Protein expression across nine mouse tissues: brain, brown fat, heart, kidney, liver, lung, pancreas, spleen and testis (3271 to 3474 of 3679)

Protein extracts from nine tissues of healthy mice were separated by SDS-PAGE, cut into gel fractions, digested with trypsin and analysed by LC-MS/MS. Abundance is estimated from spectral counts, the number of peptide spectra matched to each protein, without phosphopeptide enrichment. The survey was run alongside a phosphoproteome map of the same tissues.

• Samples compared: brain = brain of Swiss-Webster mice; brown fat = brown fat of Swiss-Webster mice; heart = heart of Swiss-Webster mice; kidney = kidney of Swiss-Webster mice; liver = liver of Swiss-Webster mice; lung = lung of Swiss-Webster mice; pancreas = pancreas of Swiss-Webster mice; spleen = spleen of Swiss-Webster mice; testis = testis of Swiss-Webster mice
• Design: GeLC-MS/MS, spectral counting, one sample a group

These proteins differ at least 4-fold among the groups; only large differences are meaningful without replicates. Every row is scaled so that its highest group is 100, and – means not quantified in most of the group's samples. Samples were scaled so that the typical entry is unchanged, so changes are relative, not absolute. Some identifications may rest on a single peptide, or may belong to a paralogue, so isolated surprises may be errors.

symbol	accession	name	brain	brown fat	heart	kidney	liver	lung	pancreas	spleen	testis
LOC677143	IPI00127069	Sideroflexin-2	–	–	–	88	100	–	43	6	–
Hsd3b7	Q9EQC1	3 beta-hydroxysteroid dehydrogenase type 7	–	–	–	–	100	6	–	–	–
Synj2bp	Q9D6K5	Synaptojanin-2-binding protein	89	47	66	54	100	32	86	12	79
Cmah	Q61419	Cytidine monophosphate-N-acetylneuraminic acid hydroxylase	–	12	–	–	100	6	–	18	–
Chac2	Q9CQG1	Putative glutathione-specific gamma-glutamylcyclotransferase 2	15	12	9	7	100	6	11	24	13
Slc10a1	O08705	Hepatic sodium/bile acid cotransporter	22	–	–	7	100	–	–	–	–
Ggct	Q9D7X8	Gamma-glutamylcyclotransferase	67	35	94	68	100	13	32	30	79
Ldlr	P35951	Low-density lipoprotein receptor	30	24	–	–	100	52	43	6	33
Arfgap2	Q99K28	ADP-ribosylation factor GTPase-activating protein 2	22	–	9	34	100	32	53	47	72
Ttc39c	Q8VE09	Tetratricopeptide repeat protein 39C	37	–	–	–	100	–	–	–	20
Mthfs	Q9D110	5-formyltetrahydrofolate cyclo-ligase	–	12	9	88	100	6	–	35	–
Hrg	Q9ESB3	Histidine-rich glycoprotein	–	35	19	–	100	58	–	12	13
Usp10	P52479	Ubiquitin carboxyl-terminal hydrolase 10	15	94	19	41	100	39	53	35	20
Timm17b	Q9Z0V7	Mitochondrial import inner membrane translocase subunit Tim17-B	7	71	38	41	100	26	32	41	39
Derl2	Q8BNI4	Derlin-2	–	47	28	27	100	19	86	41	46
Tcirg1	IPI00119320	T-cell, immune regulator 1, ATPase, H+ transporting, lysosomal V0 protein A3	–	–	–	20	100	45	43	65	–
Cdv3	Q4VAA2	Protein CDV3	59	12	57	20	100	65	53	65	46
Xpo6	Q924Z6	Exportin-6	15	–	–	–	8	13	–	36	100
Ppp4r2	Q0VGB7	Serine/threonine-protein phosphatase 4 regulatory subunit 2	8	12	–	7	23	13	–	78	100
Calr3	Q9D9Q6	Calreticulin-3	–	–	–	–	8	–	–	–	100
Pdk3	Q922H2	[Pyruvate dehydrogenase (acetyl-transferring)] kinase isozyme 3, mitochondrial	53	–	–	69	–	7	33	36	100
Usp9y	F8VPU6	Ubiquitin carboxyl-terminal hydrolase 9Y	23	12	10	14	8	7	33	12	100
Arl2bp	Q9D385	ADP-ribosylation factor-like protein 2-binding protein	30	–	10	14	–	40	–	18	100
Wdr26	Q8C6G8	WD repeat-containing protein 26	45	12	29	–	16	46	11	72	100
Rpap3	Q9D706	RNA polymerase II-associated protein 3	30	24	19	–	16	40	22	66	100
Grcc10	O35127	Protein C10	98	12	10	41	–	26	33	30	100
Rprd2	Q6NXI6	Regulation of nuclear pre-mRNA domain-containing protein 2	23	–	–	–	–	–	–	6	100
Bola2	Q8BGS2	BolA-like protein 2	83	12	29	48	47	–	54	18	100
Pde6d	O55057	Retinal rod rhodopsin-sensitive cGMP 3',5'-cyclic phosphodiesterase subunit delta	68	–	10	21	–	13	–	–	100
Trappc6b	Q9D289	Trafficking protein particle complex subunit 6B	60	12	29	28	8	26	–	–	100
Paip1	Q8VE62	Polyadenylate-binding protein-interacting protein 1	38	–	29	35	8	53	–	6	100
Pik3c2a	Q61194	Phosphatidylinositol 4-phosphate 3-kinase C2 domain-containing subunit alpha	8	–	19	–	–	66	54	6	100
Fkbp5	Q64378	Peptidyl-prolyl cis-trans isomerase FKBP5	8	12	10	55	47	13	11	78	100
Gca	Q8VC88	Grancalcin	38	–	10	69	–	–	–	–	100
Kdr	P35918	Vascular endothelial growth factor receptor 2	–	24	39	7	–	100	–	–	7
Fkbp10	Q61576	Peptidyl-prolyl cis-trans isomerase FKBP10	–	12	29	21	8	100	–	18	34
Rcn1	Q05186	Reticulocalbin-1	15	12	29	28	8	100	88	49	67
Ptprb	B2RU80	Receptor-type tyrosine-protein phosphatase beta	8	12	19	28	16	100	–	–	–
Vps11	Q91W86	Vacuolar protein sorting-associated protein 11 homolog	99	12	10	28	8	100	–	97	94
Tradd	Q3U0V2	Tumor necrosis factor receptor type 1-associated DEATH domain protein	–	–	–	21	24	100	77	79	7
Wasf2	Q8BH43	Actin-binding protein WASF2	30	36	29	21	24	100	55	97	34
Ltbp2	O08999	Latent-transforming growth factor beta-binding protein 2	–	–	–	–	–	100	–	6	–
Car4	IPI00134476	Putative uncharacterized protein	–	36	19	35	–	100	–	–	–
Cd9	P40240	CD9 antigen	91	–	19	70	16	100	44	43	7
Txndc17	Q9CQM5	Thioredoxin domain-containing protein 17	92	37	29	85	48	61	100	18	68
Zcchc6	IPI00262966	Zinc finger CCHC domain-containing protein 6	–	–	–	–	16	20	100	86	61
Lbh	Q9CX60	Protein LBH	15	–	–	–	–	13	100	–	–
LOC100046302	IPI00854971	similar to Protein disulfide isomerase associated 6	15	12	–	28	32	27	100	12	34
Golga1	Q9CW79	Golgin subfamily A member 1	–	–	–	7	8	–	100	6	95
Mpdu1	Q9R0Q9	Mannose-P-dolichol utilization defect 1 protein	8	98	–	71	64	27	100	12	48
Hsd17b13	Q8VCR2	17-beta-hydroxysteroid dehydrogenase 13	–	–	–	–	8	–	100	–	–
Atxn2	O70305	Ataxin-2	54	–	88	7	16	20	100	–	20
Gm10077	IPI00123164	similar to ribosomal protein L36a	–	37	–	64	88	13	100	80	27
Ostc	Q78XF5	Oligosaccharyltransferase complex subunit OSTC	–	–	10	21	40	7	100	18	7
Dad1	P61804	Dolichyl-diphosphooligosaccharide--protein glycosyltransferase subunit DAD1	23	37	29	78	56	13	100	12	61
Commd3	Q63829	COMM domain-containing protein 3	31	12	20	99	72	61	100	80	27
Dnajc1	Q61712	DnaJ homolog subfamily C member 1	–	–	–	–	24	20	100	6	7
Rps6	P62754	Small ribosomal subunit protein eS6	–	12	10	7	24	13	100	25	–
Eif2b3	IPI00126069	eukaryotic translation initiation factor 2B, subunit 3 gamma isoform 1	8	12	59	14	24	20	100	68	82
Hist1h1e	IPI00223714	Histone H1.4	8	12	10	42	8	47	100	49	20
Slc38a3	Q9DCP2	Sodium-coupled neutral amino acid transporter 3	15	–	–	–	64	–	100	–	–
Sep15	IPI00112641	15 kDa selenoprotein	46	49	20	42	40	47	100	31	54
Larp2	IPI00278107	Putative uncharacterized protein	–	–	–	7	–	–	100	–	48
Tm9sf3	Q9ET30	Transmembrane 9 superfamily member 3	–	–	–	56	16	27	100	37	48
Slc38a5	Q3U1J0	Sodium-coupled neutral amino acid transporter 5	–	–	–	–	–	–	100	6	–
Ergic2	Q9CR89	Endoplasmic reticulum-Golgi intermediate compartment protein 2	–	–	–	7	8	–	100	6	20
Ttc35	IPI00133612	Tetratricopeptide repeat protein 35	15	86	59	56	72	47	100	80	68
Gipc1	Q9Z0G0	PDZ domain-containing protein GIPC1	100	–	29	35	16	27	22	55	14
Wasf3	Q8VHI6	Actin-binding protein WASF3	100	–	–	–	8	–	–	–	–
Ugt8a	IPI00136915	2-hydroxyacylsphingosine 1-beta-galactosyltransferase	100	12	10	21	8	7	–	18	7
Nudt16	Q6P3D0	U8 snoRNA-decapping enzyme	100	25	–	–	80	67	89	92	82
Mtmr7	Q9Z2C9	Phosphatidylinositol-3-phosphate phosphatase MTMR7	100	–	–	–	–	–	–	–	7
Freq	IPI00113521	Neuronal calcium sensor 1	100	37	20	14	8	7	–	12	20
Inpp5j	P59644	Phosphatidylinositol 4,5-bisphosphate 5-phosphatase A	100	–	–	–	–	–	11	–	–
Ube2v2	Q9D2M8	Ubiquitin-conjugating enzyme E2 variant 2	100	–	10	28	40	34	11	6	89
Reep1	Q8BGH4	Receptor expression-enhancing protein 1	100	–	–	–	–	7	–	–	61
Garnl4	IPI00461277	Rap1 GTPase-activating protein 2	100	–	20	–	–	–	89	6	–
Mtss1l	IPI00387602	MTSS1-like protein	100	–	–	–	–	20	–	–	–
Dnalc1	IPI00118650	Dynein light chain 1, axonemal	100	–	–	7	–	27	–	–	41
Srgap1	Q91Z69	SLIT-ROBO Rho GTPase-activating protein 1	100	–	10	–	16	27	11	12	27
Rab23	P35288	Ras-related protein Rab-23	100	–	49	21	–	20	–	–	7
Gpsm1	Q6IR34	G-protein-signaling modulator 1	100	–	49	–	–	7	11	–	48
Kif21b	Q9QXL1	Kinesin-like protein KIF21B	100	12	–	7	8	–	78	6	27
Pcyox1l	Q8C7K6	Prenylcysteine oxidase 1-like	100	–	–	–	–	27	11	6	–
Map2k6	P70236	Dual specificity mitogen-activated protein kinase kinase 6	100	–	29	–	8	27	–	43	–
Wasl	Q91YD9	Actin nucleation-promoting factor WASL	100	–	–	14	16	81	22	–	75
Ubqln4	Q99NB8	Ubiquilin-4	100	25	29	14	16	40	11	37	34
Robo1	O89026	Roundabout homolog 1	100	–	–	–	–	7	–	12	–
Ap3s1	Q9DCR2	AP-3 complex subunit sigma-1	100	25	10	14	72	40	89	49	75
Mtmr1	Q9Z2C4	Phosphatidylinositol-3-phosphate phosphatase MTMR1	100	–	–	–	–	–	11	12	14
Haghl	Q9DB32	Hydroxyacylglutathione hydrolase-like protein	100	–	–	–	–	–	–	–	7
Chm	Q9QXG2	Rab proteins geranylgeranyltransferase component A 1	100	–	–	21	40	40	22	49	–
Robld3	IPI00119807	Mitogen-activated protein-binding protein-interacting protein	100	74	69	78	48	40	22	31	48
9630033F20Rik	IPI00227451	Probable fructose-2,6-bisphosphatase TIGAR	100	25	78	14	16	20	22	18	61
Itfg3	IPI00410796	Protein ITFG3	16	37	40	100	65	20	11	–	21
Rnaset2a	C0HKG5	Ribonuclease T2-A	8	25	20	100	73	27	11	56	69
Gm5900	IPI00133047	Mitogen-activated protein kinase scaffold protein 1	70	99	50	100	32	48	11	43	90
Fam151a	Q8QZW3	Protein FAM151A	–	–	–	100	8	7	–	–	–
Smpdl3a	P70158	Cyclic GMP-AMP phosphodiesterase SMPDL3A	16	50	10	100	16	48	45	25	–
Ctsl	P06797	Procathepsin L	39	12	20	100	32	20	11	12	96
Endod1	Q8C522	Endonuclease domain-containing 1 protein	39	–	–	14	–	69	–	100	–
Helb	Q6NVF4	DNA helicase B	16	25	10	14	24	7	34	100	–
Tmcc2	Q80W04	Transmembrane and coiled-coil domains protein 2	8	–	–	–	–	41	–	100	–
Snx9	Q91VH2	Sorting nexin-9	23	50	60	65	16	82	23	100	42
Fnta	Q61239	Protein farnesyltransferase/geranylgeranyltransferase type-1 subunit alpha	16	12	40	22	–	41	34	100	97
Snap29	Q9ERB0	Synaptosomal-associated protein 29	86	–	50	36	24	27	34	100	35
Rpa2	Q62193	Replication protein A 32 kDa subunit	23	–	20	–	41	14	–	100	90
Ppwd1	Q8CEC6	Peptidylprolyl isomerase domain and WD repeat-containing protein 1	16	–	–	–	–	27	–	100	48
Dph5	Q9CWQ0	Diphthine methyl ester synthase	–	12	–	–	8	–	23	100	–
Hs1bp3	Q3TC93	HCLS1-binding protein 3	23	–	30	7	–	41	11	100	7
Nolc1	E9Q5C9	Nucleolar and coiled-body phosphoprotein 1	–	–	–	7	8	–	–	100	–
Smarca5	Q91ZW3	SWI/SNF-related matrix-associated actin-dependent regulator of chromatin subfamily A member 5	–	–	10	36	–	–	–	100	97
Bid	P70444	BH3-interacting domain death agonist	31	–	–	79	41	7	–	100	21
Rfc3	Q8R323	Replication factor C subunit 3	–	–	–	7	–	14	11	100	42
Rnf213	E9Q555	E3 ubiquitin-protein ligase RNF213	–	25	20	43	65	27	11	100	35
Rragc	Q99K70	Ras-related GTP-binding protein C	47	100	30	58	8	55	23	50	28
Cd300lg	Q1ERP8	CMRF35-like molecule 9	–	100	30	–	8	–	–	–	–
Abcb8	Q9CXJ4	Mitochondrial potassium channel ATP-binding subunit	–	100	70	22	16	7	11	13	7
Dap3	Q9ER88	Small ribosomal subunit protein mS29	31	100	60	65	90	14	–	50	69
Dbi	P31786	Acyl-CoA-binding protein	63	100	30	36	57	7	57	13	90
Sorcs2	Q9EPR5	VPS10 domain-containing receptor SorCS2	24	100	–	–	–	69	–	–	14
Serpina6	Q06770	Corticosteroid-binding globulin	–	100	40	14	24	41	–	13	28
Paox	Q8C0L6	Peroxisomal N(1)-acetyl-spermine/spermidine oxidase	16	100	–	22	–	34	91	50	35
Lipt1	Q8VCM4	Lipoyl amidotransferase LIPT1, mitochondrial	–	100	30	–	–	–	–	6	–
Gm9803	IPI00133167	Mitochondrial import inner membrane translocase subunit Tim16	86	100	100	86	24	7	11	13	69
Tmem186	Q9CR76	Transmembrane protein 186	8	100	50	22	41	7	11	–	14
Cecr5	IPI00314106	Cat eye syndrome critical region protein 5 homolog	–	100	80	50	73	–	11	44	97
Pnkd	Q69ZP3	Probable thioesterase PNKD	31	100	20	22	41	7	–	6	14
Timm17a	Q9Z0V8	Mitochondrial import inner membrane translocase subunit Tim17-A	–	100	40	58	49	7	–	–	42
Mrps30	Q9D0G0	Large ribosomal subunit protein mL65	8	100	100	50	49	–	–	56	35
B2m	P01887	Beta-2-microglobulin	8	100	40	86	57	96	23	69	28
Usmg5	IPI00624653	Up-regulated during skeletal muscle growth protein 5	31	38	100	43	57	14	45	13	35
Nek9	Q8K1R7	Serine/threonine-protein kinase Nek9	16	50	100	29	49	89	11	94	62
Ctnna3	Q65CL1	Catenin alpha-3	–	–	100	–	–	–	–	–	14
Msrb3	Q8BU85	Methionine-R-sulfoxide reductase B3, mitochondrial	–	–	100	7	–	69	–	13	56
Prkab2	Q6PAM0	5'-AMP-activated protein kinase subunit beta-2	24	–	100	–	–	14	–	–	–
Mrpl2	Q9D773	Large ribosomal subunit protein uL2m	39	50	100	72	24	7	–	19	–
Mrps35	Q8BJZ4	Small ribosomal subunit protein mS35	55	88	100	65	49	14	–	25	14
2010305A19Rik	IPI00121834	Hcp beta-lactamase-like protein C1orf163 homolog	24	50	100	79	57	7	34	–	21
Dcakd	Q8BHC4	Dephospho-CoA kinase domain-containing protein	63	–	100	50	81	14	11	19	69
Ndufaf1	Q9CWX2	Complex I intermediate-associated protein 30, mitochondrial	–	88	100	22	33	7	–	–	7
Mrps7	Q80X85	Small ribosomal subunit protein uS7m	16	75	100	72	90	7	11	19	35
Nqo1	Q64669	NAD(P)H dehydrogenase [quinone] 1	39	–	100	94	24	34	–	44	14
Wars2	Q9CYK1	Tryptophan--tRNA ligase, mitochondrial	31	88	100	58	33	69	11	38	7
5133401N09Rik	IPI00267718	Probable gluconokinase	8	–	–	44	100	–	12	26	–
Gpx7	Q99LJ6	Glutathione peroxidase 7	8	26	72	22	100	35	23	38	43
Rab32	Q9CZE3	Ras-related protein Rab-32	–	–	10	15	100	28	–	51	–
Amfr	Q9R049	E3 ubiquitin-protein ligase AMFR	8	26	–	7	100	7	–	13	21
Nat2	P50295	Arylamine N-acetyltransferase 2	–	13	–	74	100	14	12	83	7
Ceacam1	P31809	Cell adhesion molecule CEACAM1	–	13	10	7	100	35	12	6	–
Mup5	P11591	Major urinary protein 5	–	26	10	37	100	7	12	13	7
Lipa	Q9Z0M5	Lysosomal acid lipase/cholesteryl ester hydrolase	–	38	–	52	100	28	–	64	7
Pxmp2	P42925	Peroxisomal membrane protein 2	–	13	51	44	100	–	–	–	7
Gfer	P56213	FAD-linked sulfhydryl oxidase ALR	32	13	31	44	100	–	12	13	7
LOC100046567	IPI00466640	Transmembrane emp24 domain-containing protein 5	16	38	20	22	100	63	46	70	7
2810407C02Rik	IPI00420649	Selenoprotein T	65	26	31	96	92	50	23	26	100
Pgcp	IPI00126050	Plasma glutamate carboxypeptidase	16	64	62	59	42	57	23	39	100
Rexo2	Q9D8S4	Oligoribonuclease, mitochondrial	48	13	31	7	42	28	23	32	100
Trafd1	Q3UDK1	TRAF-type zinc finger domain-containing protein 1	–	–	–	–	–	–	–	6	100
Chid1	Q922Q9	Chitinase domain-containing protein 1	40	13	10	22	42	28	12	26	100
Ppp2r5c	Q60996	Serine/threonine-protein phosphatase 2A 56 kDa regulatory subunit gamma isoform	97	26	31	15	8	21	12	77	100
Wdr42a	IPI00229856	WD repeat-containing protein 42A	24	51	41	67	42	28	93	90	100
Wdr60	IPI00226499	WD repeat-containing protein 60	–	–	–	7	–	–	–	–	100
Lsm12	Q9D0R8	Protein LSM12	32	26	31	22	34	35	–	45	100
Cntd1	Q9D995	Cyclin N-terminal domain-containing protein 1	73	26	31	–	8	64	47	32	100
Lpcat3	Q91V01	Lysophospholipid acyltransferase 5	–	64	21	81	67	35	70	39	100
Tex2	Q6ZPJ0	Testis-expressed protein 2	97	26	31	7	50	7	35	–	100
A530057A03Rik	IPI00421026	Glycerol-3-phosphate acyltransferase 2, mitochondrial	–	–	–	–	8	–	–	–	100
Asb9	Q91ZT8	Ankyrin repeat and SOCS box protein 9	–	–	–	7	–	–	–	–	100
Rtcd1	IPI00110315	RNA 3'-terminal phosphate cyclase	16	13	10	15	–	21	12	39	100
AI314976	IPI00154005	Uncharacterized protein C6orf130 homolog	–	–	–	44	50	14	12	13	100
Pspc1	Q8R326	Paraspeckle component 1	24	–	–	15	–	14	12	32	100
Rabgap1l	A6H6A9	Rab GTPase-activating protein 1-like	73	–	31	81	42	–	12	32	100
5730508B09Rik	IPI00112840	Uncharacterized protein C4orf32 homolog	–	26	–	7	8	7	12	52	100
Mtmr9	Q9Z2D0	Myotubularin-related protein 9	48	–	–	–	–	14	–	–	100
Ncor1	Q60974	Nuclear receptor corepressor 1	8	–	10	–	34	50	35	64	100
2310021P13Rik	IPI00467933	Zinc finger SWIM domain-containing protein KIAA0913	65	–	–	–	–	7	–	6	100
Aftph	Q80WT5	Aftiphilin	48	–	–	–	8	50	35	–	100
Phospho2	Q9D9M5	Pyridoxal phosphate phosphatase PHOSPHO2	32	–	21	–	–	–	–	–	100
Tmem35	IPI00135267	Transmembrane protein 35	73	–	21	7	–	21	23	26	100
Larp7	Q05CL8	La-related protein 7	–	13	–	15	–	–	12	45	100
Usp40	Q8BWR4	Ubiquitin carboxyl-terminal hydrolase 40	–	64	10	–	–	–	12	–	100
Kpna6	O35345	Importin subunit alpha-7	24	39	10	22	–	14	–	45	100
Sdf4	Q61112	45 kDa calcium-binding protein	–	–	–	7	17	–	12	6	100
Agpat4	Q8K4X7	1-acyl-sn-glycerol-3-phosphate acyltransferase delta	40	–	–	–	–	85	–	6	100
Atp7a	Q64430	Copper-transporting ATPase 1	–	13	–	82	–	100	24	13	50
Elovl1	Q9JLJ5	Very long chain fatty acid elongase 1	–	–	–	30	17	100	12	20	–
Arl15	Q8BGR6	ADP-ribosylation factor-like protein 15	49	13	–	7	–	100	12	7	–
Cyp2b10	P12791	Cytochrome P450 2B10	–	26	–	–	17	100	–	–	–
Rin3	P59729	Ras and Rab interactor 3	–	–	10	–	17	100	–	26	–
Arhgef10	Q8C033	Rho guanine nucleotide exchange factor 10	41	–	10	–	–	100	59	–	65
Ano1	Q8BHY3	Anoctamin-1	–	26	–	7	–	100	–	7	7
Maged2	IPI00654377		41	52	10	15	–	100	59	7	94
2510003E04Rik	IPI00380399	KIF1-binding protein	100	27	11	31	–	22	–	27	37
2900010M23Rik	IPI00133350	Uncharacterized protein C6orf125 homolog	100	93	64	54	35	22	–	–	37
Ppp2r5e	Q61151	Serine/threonine-protein phosphatase 2A 56 kDa regulatory subunit epsilon isoform	100	13	43	46	–	44	–	53	37
Zer1	Q80ZJ6	Protein zer-1 homolog	100	13	–	–	–	–	–	13	22
Inpp5f	Q8CDA1	Phosphatidylinositide phosphatase SAC2	100	–	–	61	9	29	24	27	22
Isca2	Q9DCB8	Iron-sulfur cluster assembly 2 homolog, mitochondrial	100	93	64	54	17	–	24	13	66
LOC100047113	IPI00755729	similar to centaurin, gamma 3	100	–	–	8	–	7	12	–	–
Epn3	Q91W69	Epsin-3	100	13	43	31	–	51	–	13	30
Fkbp8	O35465	Peptidyl-prolyl cis-trans isomerase FKBP8	100	13	43	61	43	7	12	47	74
Qk	IPI00759871	Protein quaking	100	27	64	23	9	58	–	47	66
IPI00858146	IPI00858146	similar to Uncharacterized protein KIAA0819	100	13	11	–	–	7	12	–	15